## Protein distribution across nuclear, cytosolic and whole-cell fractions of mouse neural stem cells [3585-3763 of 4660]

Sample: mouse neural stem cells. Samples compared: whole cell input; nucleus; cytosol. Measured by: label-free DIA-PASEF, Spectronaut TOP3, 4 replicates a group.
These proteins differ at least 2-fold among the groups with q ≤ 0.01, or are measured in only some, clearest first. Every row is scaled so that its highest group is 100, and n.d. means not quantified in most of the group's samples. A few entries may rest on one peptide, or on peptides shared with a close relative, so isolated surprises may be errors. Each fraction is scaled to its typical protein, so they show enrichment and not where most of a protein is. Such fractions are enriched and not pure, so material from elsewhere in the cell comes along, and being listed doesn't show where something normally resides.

* Nle1, Notchless protein homolog 1 [Q8VEJ4] [whole cell input = 58, nucleus = 40, cytosol = 100]
* Rad51c, DNA repair protein RAD51 homolog 3 [Q924H5] [whole cell input = 64, nucleus = 28, cytosol = 100]
* Tsen2, tRNA-splicing endonuclease subunit Sen2 [Q6P7W5] [whole cell input = 52, nucleus = 24, cytosol = 100]
* Seh1l, Nucleoporin SEH1 [Q8R2U0] [whole cell input = 45, nucleus = 100, cytosol = 43]
* Rb1, Retinoblastoma-associated protein [P13405] [whole cell input = 55, nucleus = 100, cytosol = 42]
* Cyp2e1, Cytochrome P450 2E1 [Q05421] [whole cell input = 26, nucleus = 100, cytosol = 39]
* Arb2a, Cotranscriptional regulator ARB2A [Q3TNH5] [whole cell input = 40, nucleus = 100, cytosol = 62]
* Tnr, Tenascin-R [Q8BYI9] [whole cell input = 93, nucleus = 29, cytosol = 100]
* Dcx, Neuronal migration protein doublecortin [O88809] [whole cell input = 60, nucleus = 100, cytosol = 37]
* Tmed9, Transmembrane emp24 domain-containing protein 9 [Q99KF1] [whole cell input = 91, nucleus = 100, cytosol = 38]
* Antxr1, Anthrax toxin receptor 1 [Q9CZ52] [whole cell input = 55, nucleus = 100, cytosol = 37]
* Baz2a, Bromodomain adjacent to zinc finger domain protein 2A [Q91YE5] [whole cell input = 30, nucleus = 100, cytosol = 50]
* Mamld1, Mastermind-like domain-containing protein 1 [P0C6A2] [whole cell input = 100, nucleus = 34, cytosol = 51]
* Actn1, Alpha-actinin-1 [Q7TPR4] [whole cell input = 53, nucleus = 42, cytosol = 100]
* Bod1, Biorientation of chromosomes in cell division protein 1 [Q5SQY2] [whole cell input = 100, nucleus = 34, cytosol = 72]
* Inava, Innate immunity activator protein [Q7TN12] [whole cell input = 30, nucleus = 100, cytosol = 35]
* Znf467, Zinc finger protein 467 [Q8JZL0] [whole cell input = 48, nucleus = 100, cytosol = 31]
* Aen, Apoptosis-enhancing nuclease [Q9CZI9] [whole cell input = 40, nucleus = 100, cytosol = 37]
* Dld, Dihydrolipoyl dehydrogenase, mitochondrial [O08749] [whole cell input = 100, nucleus = 33, cytosol = 49]
* Vhl, von Hippel-Lindau disease tumor suppressor [P40338] [whole cell input = 58, nucleus = 39, cytosol = 100]
* Arl6, ADP-ribosylation factor-like protein 6 [O88848] [whole cell input = 100, nucleus = 32, cytosol = 41]
* Sema4c, Semaphorin-4C [Q64151] [whole cell input = 41, nucleus = 100, cytosol = 23]
* Zfat, Zinc finger protein ZFAT [Q7TS63] [whole cell input = 37, nucleus = 100, cytosol = 26]
* Kctd6, BTB/POZ domain-containing protein KCTD6 [Q8BNL5] [whole cell input = 57, nucleus = 25, cytosol = 100]
* Hacd3, Very-long-chain (3R)-3-hydroxyacyl-CoA dehydratase 3 [Q8K2C9] [whole cell input = 82, nucleus = 100, cytosol = 35]
* Bcl2, Apoptosis regulator Bcl-2 [P10417] [whole cell input = 56, nucleus = 100, cytosol = 30]
* Sgtb, Small glutamine-rich tetratricopeptide repeat-containing protein beta [Q8VD33] [whole cell input = 59, nucleus = 35, cytosol = 100]
* Peg10, Retrotransposon-derived protein PEG10 [Q7TN75] [whole cell input = 54, nucleus = 34, cytosol = 100]
* Cd109, CD109 antigen [Q8R422] [whole cell input = 42, nucleus = 100, cytosol = 32]
* Golga5, Golgin subfamily A member 5 [Q9QYE6] [whole cell input = 100, nucleus = 80, cytosol = 39]
* Pkn1, Serine/threonine-protein kinase N1 [P70268] [whole cell input = 91, nucleus = 43, cytosol = 100]
* Slc1a4, Neutral amino acid transporter A [O35874] [whole cell input = 100, nucleus = 95, cytosol = 43]
* Ano10, Anoctamin-10 [Q8BH79] [whole cell input = 54, nucleus = 100, cytosol = 28]
* Eipr1, EARP and GARP complex-interacting protein 1 [Q8K0G5] [whole cell input = 55, nucleus = 28, cytosol = 100]
* Alpk2, Alpha-protein kinase 2 [Q91ZB0] [whole cell input = 46, nucleus = n.d., cytosol = 100]
* Pcbp4, Poly(rC)-binding protein 4 [P57724] [whole cell input = 91, nucleus = 100, cytosol = 44]
* Slc39a6, Zinc transporter ZIP6 [Q8C145] [whole cell input = 69, nucleus = 100, cytosol = 38]
* Hspa13, Heat shock 70 kDa protein 13 [Q8BM72] [whole cell input = 100, nucleus = 93, cytosol = 31]
* Fermt2, Fermitin family homolog 2 [Q8CIB5] [whole cell input = 100, nucleus = 43, cytosol = 99]
* Abcf3, ATP-binding cassette sub-family F member 3 [Q8K268] [whole cell input = 45, nucleus = 100, cytosol = 40]
* Cmtm7, CKLF-like MARVEL transmembrane domain-containing protein 7 [Q9ESD6] [whole cell input = 67, nucleus = 100, cytosol = 23]
* Armc7, Armadillo repeat-containing protein 7 [Q3UJZ3] [whole cell input = 71, nucleus = 34, cytosol = 100]
* Nlgn3, Neuroligin-3 [Q8BYM5] [whole cell input = 61, nucleus = 100, cytosol = 38]
* Iscu, Iron-sulfur cluster assembly enzyme ISCU [Q9D7P6] [whole cell input = 45, nucleus = 36, cytosol = 100]
* Pam, Peptidyl-glycine alpha-amidating monooxygenase [P97467] [whole cell input = 79, nucleus = 100, cytosol = 37]
* Atp5mj, ATP synthase F(0) complex subunit j, mitochondrial [P56379] [whole cell input = 44, nucleus = 100, cytosol = 32]
* Ice2, Little elongation complex subunit 2 [Q3UZ18] [whole cell input = 46, nucleus = 100, cytosol = 47]
* Gpx4, Phospholipid hydroperoxide glutathione peroxidase GPX4 [O70325] [whole cell input = 80, nucleus = 43, cytosol = 100]
* Ibtk, Inhibitor of Bruton tyrosine kinase [Q6ZPR6] [whole cell input = 54, nucleus = 41, cytosol = 100]
* Brms1, Breast cancer metastasis-suppressor 1 homolog [Q99N20] [whole cell input = 42, nucleus = 100, cytosol = 38]
* Fxr1, RNA-binding protein FXR1 [Q61584] [whole cell input = 61, nucleus = 44, cytosol = 100]
* Ptprd, Receptor-type tyrosine-protein phosphatase delta [Q64487] [whole cell input = 43, nucleus = 100, cytosol = 34]
* Tbp, TATA-box-binding protein [P29037] [whole cell input = 52, nucleus = 100, cytosol = 34]
* Plaat3, Phospholipase A and acyltransferase 3 [Q8R3U1] [whole cell input = 36, nucleus = 100, cytosol = n.d.]
* Myl12b, Myosin regulatory light chain 12B [Q3THE2] [whole cell input = 60, nucleus = 39, cytosol = 100]
* Lrch4, Leucine-rich repeat and calponin homology domain-containing protein 4 [Q921G6] [whole cell input = 69, nucleus = 100, cytosol = 41]
* Agps, Alkyldihydroxyacetonephosphate synthase, peroxisomal [Q8C0I1] [whole cell input = 83, nucleus = 100, cytosol = 33]
* Prkaa1, 5'-AMP-activated protein kinase catalytic subunit alpha-1 [Q5EG47] [whole cell input = 100, nucleus = 44, cytosol = 99]
* Engase, Cytosolic endo-beta-N-acetylglucosaminidase [Q8BX80] [whole cell input = 42, nucleus = 100, cytosol = 41]
* Nsun4, 5-cytosine rRNA methyltransferase NSUN4 [Q9CZ57] [whole cell input = 53, nucleus = 100, cytosol = 33]
* Cnot8, CCR4-NOT transcription complex subunit 8 [Q9D8X5] [whole cell input = 87, nucleus = 44, cytosol = 100]
* Arnt, Aryl hydrocarbon receptor nuclear translocator [P53762] [whole cell input = 69, nucleus = 100, cytosol = 42]
* Mad2l1, Mitotic spindle assembly checkpoint protein MAD2A [Q9Z1B5] [whole cell input = 60, nucleus = 38, cytosol = 100]
* Katnb1, Katanin p80 WD40 repeat-containing subunit B1 [Q8BG40] [whole cell input = 84, nucleus = 45, cytosol = 100]
* Col18a1, Collagen alpha-1(XVIII) chain [P39061] [whole cell input = 61, nucleus = 100, cytosol = 41]
* Fhl3, Four and a half LIM domains protein 3 [Q9R059] [whole cell input = 55, nucleus = 29, cytosol = 100]
* Gtf2a1, Transcription initiation factor IIA subunit 1 [Q99PM3] [whole cell input = 58, nucleus = 34, cytosol = 100]
* Twnk, Twinkle mtDNA helicase [Q8CIW5] [whole cell input = 36, nucleus = 100, cytosol = 47]
* Phb2, Prohibitin-2 [O35129] [whole cell input = 72, nucleus = 100, cytosol = 36]
* Dipk1b, Divergent protein kinase domain 1B [Q99ML4] [whole cell input = 68, nucleus = 100, cytosol = 36]
* Mlh1, DNA mismatch repair protein Mlh1 [Q9JK91] [whole cell input = 85, nucleus = 46, cytosol = 100]
* Afg3l2, Mitochondrial inner membrane m-AAA protease component AFG3L2 [Q8JZQ2] [whole cell input = 59, nucleus = 100, cytosol = 38]
* Msantd4, Myb/SANT-like DNA-binding domain-containing protein 4 [Q91YU3] [whole cell input = 53, nucleus = 100, cytosol = 36]
* Stk38l, Serine/threonine-protein kinase 38-like [Q7TSE6] [whole cell input = 62, nucleus = 36, cytosol = 100]
* Trim9, E3 ubiquitin-protein ligase TRIM9 [Q8C7M3] [whole cell input = 32, nucleus = n.d., cytosol = 100]
* Eapp, E2F-associated phosphoprotein [Q5BU09] [whole cell input = 53, nucleus = 42, cytosol = 100]
* Hacd2, Very-long-chain (3R)-3-hydroxyacyl-CoA dehydratase 2 [Q9D3B1] [whole cell input = 85, nucleus = 100, cytosol = 35]
* Slx4ip, Protein SLX4IP [Q9D7Y9] [whole cell input = 42, nucleus = 100, cytosol = 33]
* Slc30a1, Proton-coupled zinc antiporter SLC30A1 [Q60738] [whole cell input = 100, nucleus = 98, cytosol = 38]
* Lsamp, Limbic system-associated membrane protein [Q8BLK3] [whole cell input = 29, nucleus = 100, cytosol = 25]
* Sclt1, Sodium channel and clathrin linker 1 [G5E861] [whole cell input = 68, nucleus = 39, cytosol = 100]
* Tigd2, Tigger transposable element-derived protein 2 [Q0VBL1] [whole cell input = 37, nucleus = 100, cytosol = 45]
* Trappc2, Trafficking protein particle complex subunit 2 [Q9CQP2] [whole cell input = 88, nucleus = 38, cytosol = 100]
* Exosc6, Exosome complex component MTR3 [Q8BTW3] [whole cell input = 46, nucleus = 100, cytosol = 61]
* Fam98b, Protein FAM98B [Q80VD1] [whole cell input = 57, nucleus = 48, cytosol = 100]
* Rnf169, E3 ubiquitin-protein ligase RNF169 [E9Q7F2] [whole cell input = 59, nucleus = 100, cytosol = 37]
* Akr1b8, Aldose reductase-related protein 2 [P45377] [whole cell input = 46, nucleus = n.d., cytosol = 100]
* Zfp27, Zinc finger protein 27 [P10077] [whole cell input = 32, nucleus = 100, cytosol = n.d.]
* Rabepk, Rab9 effector protein with kelch motifs [Q8VCH5] [whole cell input = 40, nucleus = n.d., cytosol = 100]
* Scfd1, Sec1 family domain-containing protein 1 [Q8BRF7] [whole cell input = 88, nucleus = 100, cytosol = 41]
* Lnpk, Endoplasmic reticulum junction formation protein lunapark [Q7TQ95] [whole cell input = 100, nucleus = 99, cytosol = 33]
* Prkab2, 5'-AMP-activated protein kinase subunit beta-2 [Q6PAM0] [whole cell input = 85, nucleus = 37, cytosol = 100]
* Emsy, BRCA2-interacting transcriptional repressor EMSY [Q8BMB0] [whole cell input = 38, nucleus = 100, cytosol = 43]
* H1-3, Histone H1.3 [P43277] [whole cell input = 85, nucleus = 100, cytosol = 32]
* Nt5dc1, 5'-nucleotidase domain-containing protein 1 [Q8C5P5] [whole cell input = 48, nucleus = n.d., cytosol = 100]
* Mxra7, Matrix-remodeling-associated protein 7 [Q9CZH7] [whole cell input = 100, nucleus = 70, cytosol = 24]
* Snx9, Sorting nexin-9 [Q91VH2] [whole cell input = 48, nucleus = 100, cytosol = 45]
* Nol7, U3 small nucleolar RNA-associated protein NOL7 [Q9D7Z3] [whole cell input = 45, nucleus = 100, cytosol = 64]
* Q8WUR0, Protein C19orf12 homolog [whole cell input = 100, nucleus = 36, cytosol = n.d.]
* Fez2, Fasciculation and elongation protein zeta-2 [Q6TYB5] [whole cell input = 94, nucleus = 44, cytosol = 100]
* Apba1, Amyloid-beta A4 precursor protein-binding family A member 1 [B2RUJ5] [whole cell input = 45, nucleus = n.d., cytosol = 100]
* Uba52, Ubiquitin-ribosomal protein eL40 fusion protein [P62984] [whole cell input = 59, nucleus = 31, cytosol = 100]
* Ccdc174, Coiled-coil domain-containing protein 174 [Q3U155] [whole cell input = 77, nucleus = 100, cytosol = 41]
* Tspan33, Tetraspanin-33 [Q8R3S2] [whole cell input = 36, nucleus = 100, cytosol = n.d.]
* Rai1, Retinoic acid-induced protein 1 [Q61818] [whole cell input = 32, nucleus = 100, cytosol = 27]
* Agap3, Arf-GAP with GTPase, ANK repeat and PH domain-containing protein 3 [Q8VHH5] [whole cell input = 84, nucleus = 46, cytosol = 100]
* Gga3, ADP-ribosylation factor-binding protein GGA3 [Q8BMI3] [whole cell input = 100, nucleus = 44, cytosol = 94]
* Vps37c, Vacuolar protein sorting-associated protein 37C [Q8R105] [whole cell input = 100, nucleus = 37, cytosol = 78]
* Rpusd4, Pseudouridylate synthase RPUSD4, mitochondrial [Q9CWX4] [whole cell input = 55, nucleus = 100, cytosol = 41]
* Myo1d, Unconventional myosin-Id [Q5SYD0] [whole cell input = 36, nucleus = 40, cytosol = 100]
* Adgra3, Adhesion G protein-coupled receptor A3 [Q7TT36] [whole cell input = 57, nucleus = 100, cytosol = 39]
* Ifrd1, Interferon-related developmental regulator 1 [P19182] [whole cell input = 71, nucleus = 39, cytosol = 100]
* Tex13c1, Testis-expressed protein 13C-1 [D3YU32] [whole cell input = 64, nucleus = 27, cytosol = 100]
* Atl3, Atlastin-3 [Q91YH5] [whole cell input = 91, nucleus = 100, cytosol = 33]
* Nek6, Serine/threonine-protein kinase Nek6 [Q9ES70] [whole cell input = 97, nucleus = 47, cytosol = 100]
* Wipi1, WD repeat domain phosphoinositide-interacting protein 1 [Q8R3E3] [whole cell input = 100, nucleus = 36, cytosol = 92]
* Pphln1, Periphilin-1 [Q8K2H1] [whole cell input = 38, nucleus = 100, cytosol = 26]
* Elf2, ETS-related transcription factor Elf-2 [Q9JHC9] [whole cell input = 40, nucleus = 100, cytosol = 28]
* Alg2, Alpha-1,3/1,6-mannosyltransferase ALG2 [Q9DBE8] [whole cell input = 100, nucleus = 91, cytosol = 29]
* Tsen15, tRNA-splicing endonuclease subunit Sen15 [Q8R3W5] [whole cell input = 76, nucleus = 37, cytosol = 100]
* Zbtb44, Zinc finger and BTB domain-containing protein 44 [Q8R0A2] [whole cell input = 31, nucleus = 100, cytosol = n.d.]
* Q8K039, Uncharacterized protein KIAA1143 homolog [whole cell input = 68, nucleus = 32, cytosol = 100]
* Iqgap2, Ras GTPase-activating-like protein IQGAP2 [Q3UQ44] [whole cell input = 74, nucleus = 45, cytosol = 100]
* Usp39, Ubiquitin carboxyl-terminal hydrolase 39 [Q3TIX9] [whole cell input = 42, nucleus = 100, cytosol = 44]
* Cog8, Conserved oligomeric Golgi complex subunit 8 [Q9JJA2] [whole cell input = 72, nucleus = 36, cytosol = 100]
* Ddx27, Probable ATP-dependent RNA helicase DDX27 [Q921N6] [whole cell input = 40, nucleus = 100, cytosol = 33]
* Sec61a2, Protein transport protein Sec61 subunit alpha isoform 2 [Q9JLR1] [whole cell input = 64, nucleus = 100, cytosol = 27]
* Snrpb, Small nuclear ribonucleoprotein-associated protein B [P27048] [whole cell input = 37, nucleus = 100, cytosol = 48]
* Prdx5, Peroxiredoxin-5, mitochondrial [P99029] [whole cell input = 79, nucleus = 33, cytosol = 100]
* Adgrl2, Adhesion G protein-coupled receptor L2 [Q8JZZ7] [whole cell input = 47, nucleus = 100, cytosol = 43]
* Pycr2, Pyrroline-5-carboxylate reductase 2 [Q922Q4] [whole cell input = 62, nucleus = 100, cytosol = 33]
* Larp4b, La-related protein 4B [Q6A0A2] [whole cell input = 73, nucleus = 44, cytosol = 100]
* Surf4, Surfeit locus protein 4 [Q64310] [whole cell input = 100, nucleus = 95, cytosol = 32]
* Snx27, Sorting nexin-27 [Q3UHD6] [whole cell input = 68, nucleus = 41, cytosol = 100]
* Lias, Lipoyl synthase, mitochondrial [Q99M04] [whole cell input = 54, nucleus = 100, cytosol = 37]
* Pitpnm2, Membrane-associated phosphatidylinositol transfer protein 2 [Q6ZPQ6] [whole cell input = 60, nucleus = 100, cytosol = 38]
* Pik3c2a, Phosphatidylinositol 4-phosphate 3-kinase C2 domain-containing subunit alpha [Q61194] [whole cell input = 68, nucleus = 100, cytosol = 44]
* Gtf2e1, General transcription factor IIE subunit 1 [Q9D0D5] [whole cell input = 90, nucleus = 49, cytosol = 100]
* Pex16, Peroxisomal membrane protein PEX16 [Q91XC9] [whole cell input = 90, nucleus = 100, cytosol = 38]
* Ano8, Anoctamin-8 [Q6PB70] [whole cell input = 57, nucleus = 100, cytosol = 31]
* Ppig, Peptidyl-prolyl cis-trans isomerase G [A2AR02] [whole cell input = 40, nucleus = 100, cytosol = 51]
* Gpcpd1, Glycerophosphocholine phosphodiesterase GPCPD1 [Q8C0L9] [whole cell input = 56, nucleus = 38, cytosol = 100]
* Wdfy3, WD repeat and FYVE domain-containing protein 3 [Q6VNB8] [whole cell input = 100, nucleus = 43, cytosol = 82]
* Ahcyl2, Putative adenosylhomocysteinase 3 [Q68FL4] [whole cell input = 100, nucleus = 24, cytosol = 81]
* Kat6a, Histone acetyltransferase KAT6A [Q8BZ21] [whole cell input = 60, nucleus = 100, cytosol = 43]
* Ergic2, Endoplasmic reticulum-Golgi intermediate compartment protein 2 [Q9CR89] [whole cell input = 100, nucleus = 86, cytosol = 43]
* Nkain1, Sodium/potassium-transporting ATPase subunit beta-1-interacting protein 1 [Q9D035] [whole cell input = 48, nucleus = 100, cytosol = 33]
* Zmpste24, CAAX prenyl protease 1 homolog [Q80W54] [whole cell input = 100, nucleus = 84, cytosol = 33]
* Tm9sf4, Transmembrane 9 superfamily member 4 [Q8BH24] [whole cell input = 100, nucleus = 79, cytosol = 37]
* Igfbp7, Insulin-like growth factor-binding protein 7 [Q61581] [whole cell input = 27, nucleus = 100, cytosol = 25]
* Hspa1l, Heat shock 70 kDa protein 1-like [P16627] [whole cell input = 62, nucleus = 43, cytosol = 100]
* Tbc1d4, TBC1 domain family member 4 [Q8BYJ6] [whole cell input = 89, nucleus = 43, cytosol = 100]
* Zic2, Zinc finger protein ZIC 2 [Q62520] [whole cell input = 34, nucleus = 100, cytosol = n.d.]
* Slc25a10, Mitochondrial dicarboxylate carrier [Q9QZD8] [whole cell input = 100, nucleus = 80, cytosol = 38]
* Knstrn, Small kinetochore-associated protein [Q9D9Z1] [whole cell input = 83, nucleus = 36, cytosol = 100]
* Raver2, Ribonucleoprotein PTB-binding 2 [Q7TPD6] [whole cell input = 100, nucleus = 100, cytosol = 40]
* Micu2, Calcium uptake protein 2, mitochondrial [Q8CD10] [whole cell input = 82, nucleus = 100, cytosol = 37]
* Sh3gl1, Endophilin-A2 [Q62419] [whole cell input = 100, nucleus = 38, cytosol = 75]
* Nptn, Neuroplastin [P97300] [whole cell input = 69, nucleus = 100, cytosol = 37]
* Tubb1, Tubulin beta-1 chain [A2AQ07] [whole cell input = 64, nucleus = 30, cytosol = 100]
* Astn1, Astrotactin-1 [Q61137] [whole cell input = 65, nucleus = 100, cytosol = 42]
* Slc44a1, Choline transporter-like protein 1 [Q6X893] [whole cell input = 58, nucleus = 100, cytosol = 42]
* Myl6, Myosin light polypeptide 6 [Q60605] [whole cell input = 65, nucleus = 32, cytosol = 100]
* Nid2, Nidogen-2 [O88322] [whole cell input = 41, nucleus = 100, cytosol = 42]
* Adgrg1, Adhesion G-protein coupled receptor G1 [Q8K209] [whole cell input = 74, nucleus = 100, cytosol = 43]
* Slc25a11, Mitochondrial 2-oxoglutarate/malate carrier protein [Q9CR62] [whole cell input = 100, nucleus = 45, cytosol = 37]
* mt-Nd3, NADH-ubiquinone oxidoreductase chain 3 [P03899] [whole cell input = 100, nucleus = 31, cytosol = 34]
* Nat10, RNA cytidine acetyltransferase [Q8K224] [whole cell input = 42, nucleus = 100, cytosol = 41]
* Neo1, Neogenin [P97798] [whole cell input = 69, nucleus = 100, cytosol = 46]
* Scnm1, Sodium channel modifier 1 [Q8K136] [whole cell input = 83, nucleus = 100, cytosol = 40]
* Pdha1, Pyruvate dehydrogenase E1 component subunit alpha, somatic form, mitochondrial [P35486] [whole cell input = 58, nucleus = 100, cytosol = 42]
* Cyb5a, Cytochrome b5 [P56395] [whole cell input = 100, nucleus = 78, cytosol = 35]
* Jak1, Tyrosine-protein kinase JAK1 [P52332] [whole cell input = 60, nucleus = 100, cytosol = 38]
* Esrra, Steroid hormone receptor ERR1 [O08580] [whole cell input = 31, nucleus = 100, cytosol = n.d.]
* Vps33b, Vacuolar protein sorting-associated protein 33B [P59016] [whole cell input = 100, nucleus = 42, cytosol = 69]
* Timm13, Mitochondrial import inner membrane translocase subunit Tim13 [P62075] [whole cell input = 56, nucleus = 100, cytosol = 30]
* Ndufa9, NADH dehydrogenase [ubiquinone] 1 alpha subcomplex subunit 9, mitochondrial [Q9DC69] [whole cell input = 86, nucleus = 100, cytosol = 38]
* Ppp1r13l, RelA-associated inhibitor [Q5I1X5] [whole cell input = 79, nucleus = 39, cytosol = 100]
* Atg2b, Autophagy-related protein 2 homolog B [Q80XK6] [whole cell input = 79, nucleus = 40, cytosol = 100]